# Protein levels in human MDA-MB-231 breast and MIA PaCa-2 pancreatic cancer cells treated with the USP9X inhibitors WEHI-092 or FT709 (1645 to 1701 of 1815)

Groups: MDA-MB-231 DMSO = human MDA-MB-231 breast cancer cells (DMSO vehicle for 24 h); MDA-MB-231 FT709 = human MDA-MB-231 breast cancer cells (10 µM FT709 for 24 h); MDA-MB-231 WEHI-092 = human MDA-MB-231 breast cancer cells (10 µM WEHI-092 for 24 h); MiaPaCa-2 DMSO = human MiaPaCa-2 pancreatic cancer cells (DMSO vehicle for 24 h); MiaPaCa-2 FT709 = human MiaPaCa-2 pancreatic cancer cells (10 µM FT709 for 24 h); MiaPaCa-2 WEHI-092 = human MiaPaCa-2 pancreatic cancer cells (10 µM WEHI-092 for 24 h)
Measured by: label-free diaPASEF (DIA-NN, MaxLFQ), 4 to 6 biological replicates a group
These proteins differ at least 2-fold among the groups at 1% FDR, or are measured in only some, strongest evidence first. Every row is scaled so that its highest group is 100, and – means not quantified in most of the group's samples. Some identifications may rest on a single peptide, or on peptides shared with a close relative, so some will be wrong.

gene	accession	protein_name	MDA-MB-231 DMSO	MDA-MB-231 FT709	MDA-MB-231 WEHI-092	MiaPaCa-2 DMSO	MiaPaCa-2 FT709	MiaPaCa-2 WEHI-092
D2HGDH	Q8N465	D-2-hydroxyglutarate dehydrogenase, mitochondrial	49	–	–	100	90	84
CCNC	P24863	Cyclin-C	68	73	100	53	62	42
FDX2	Q6P4F2	Ferredoxin-2, mitochondrial	93	100	62	49	47	–
MT1F	P04733	Metallothionein-1F	36	40	73	100	89	90
CPEB4	Q17RY0	Cytoplasmic polyadenylation element-binding protein 4	100	85	85	49	53	60
ZNF330	Q9Y3S2	Zinc finger protein 330	100	59	50	50	39	50
HSPA12A	O43301	Heat shock 70 kDa protein 12A	64	46	49	100	95	86
TAF3	Q5VWG9	Transcription initiation factor TFIID subunit 3	38	60	76	88	100	91
MYL1/MYL3	P05976	Myosin light chain 1/3, skeletal muscle isoform	100	–	83	–	34	–
NEU3	Q9UQ49	Sialidase-3	–	45	–	90	86	100
APBB2	Q92870	Amyloid beta precursor protein binding family B member 2	100	76	74	45	–	–
SFT2D2	O95562	Vesicle transport protein SFT2B	59	43	63	74	82	100
RPLP1	P05386	Large ribosomal subunit protein P1	100	96	80	64	56	47
KIAA1143	Q96AT1	Uncharacterized protein KIAA1143	85	88	100	50	52	50
GPN3	Q9UHW5	GPN-loop GTPase 3	100	72	88	59	44	–
ATAD5	Q96QE3	ATPase family AAA domain-containing protein 5	82	100	94	39	46	–
MT1X	P80297	Metallothionein-1X	63	49	52	100	88	77
KLHL42	Q9P2K6	Kelch-like protein 42	74	–	37	100	64	–
GLCE	O94923	D-glucuronyl C5-epimerase	87	88	100	48	60	–
DNAJC5	Q9H3Z4	DnaJ homolog subfamily C member 5	65	72	100	48	39	56
TM4SF1	P30408	Transmembrane 4 L6 family member 1	48	–	–	96	73	100
ETV1	P50549	ETS translocation variant 1	41	50	46	34	47	100
GCA	P28676	Grancalcin	76	75	100	–	–	–
VPS26C	O14972	Vacuolar protein sorting-associated protein 26C	90	100	79	66	54	33
FZD7	O75084	Frizzled-7	91	100	54	49	50	57
TBC1D22A	Q8WUA7	TBC1 domain family member 22A	100	83	91	56	46	70
LIN54	Q6MZP7	Protein lin-54 homolog	97	100	97	59	48	–
COL6A3	P12111	Collagen alpha-3(VI) chain	47	–	–	90	96	100
CREBBP	Q92793	CREB-binding protein	91	100	73	87	71	47
EPHX4	Q8IUS5	Epoxide hydrolase 4	97	100	89	58	52	49
FAM120C	Q9NX05	Constitutive coactivator of PPAR-gamma-like protein 2	94	100	72	44	60	63
DCAF5	Q96JK2	DDB1- and CUL4-associated factor 5	74	90	100	46	50	69
H3C1/H3-3A/H3C15	P68431	Histone H3.1	31	36	33	47	63	100
TDRD7	Q8NHU6	Tudor domain-containing protein 7	100	88	98	54	51	39
SNAP47	Q5SQN1	Synaptosomal-associated protein 47	100	91	76	57	40	–
PABPC3	Q9H361	Polyadenylate-binding protein 3	–	62	56	79	90	100
PRR3	P79522	Proline-rich protein 3	91	84	100	44	47	–
AP5M1	Q9H0R1	AP-5 complex subunit mu-1	100	95	76	65	36	62
PPTC7	Q8NI37	Protein phosphatase PTC7 homolog	87	87	100	42	73	–
HKDC1	Q2TB90	Hexokinase HKDC1	32	–	–	80	81	100
LIAT1	Q6ZQX7	Protein LIAT1	–	–	–	100	58	44
GRK6	P43250	G protein-coupled receptor kinase 6	100	–	90	71	33	–
METTL14	Q9HCE5	N(6)-adenosine-methyltransferase non-catalytic subunit METTL14	95	100	85	59	46	49
BNIP2	Q12982	BCL2/adenovirus E1B 19 kDa protein-interacting protein 2	100	90	97	59	55	47
B4GALT7	Q9UBV7	Beta-1,4-galactosyltransferase 7	77	78	100	47	61	60
CDC37L1	Q7L3B6	Hsp90 co-chaperone Cdc37-like 1	48	65	44	100	83	89
CD40	P25942	Tumor necrosis factor receptor superfamily member 5	100	78	86	39	–	45
UBE2T	Q9NPD8	Ubiquitin-conjugating enzyme E2 T	100	88	83	–	–	–
IBTK	Q9P2D0	Inhibitor of Bruton tyrosine kinase	53	46	54	100	83	87
RIC1	Q4ADV7	Guanine nucleotide exchange factor subunit RIC1	42	53	58	67	100	82
MAPKAP1	Q9BPZ7	Target of rapamycin complex 2 subunit MAPKAP1	100	91	92	64	50	53
CASTOR1	Q8WTX7	Cytosolic arginine sensor for mTORC1 subunit 1	52	46	62	95	100	95
RNF220	Q5VTB9	E3 ubiquitin-protein ligase RNF220	92	100	75	35	40	–
TRIM4	Q9C037	E3 ubiquitin-protein ligase TRIM4	70	49	63	89	100	81
REEP3	Q6NUK4	Receptor expression-enhancing protein 3	94	100	83	47	67	69
RNF25	Q96BH1	E3 ubiquitin-protein ligase RNF25	96	52	63	100	49	80
PARP2	Q9UGN5	Poly [ADP-ribose] polymerase 2	79	100	84	53	50	44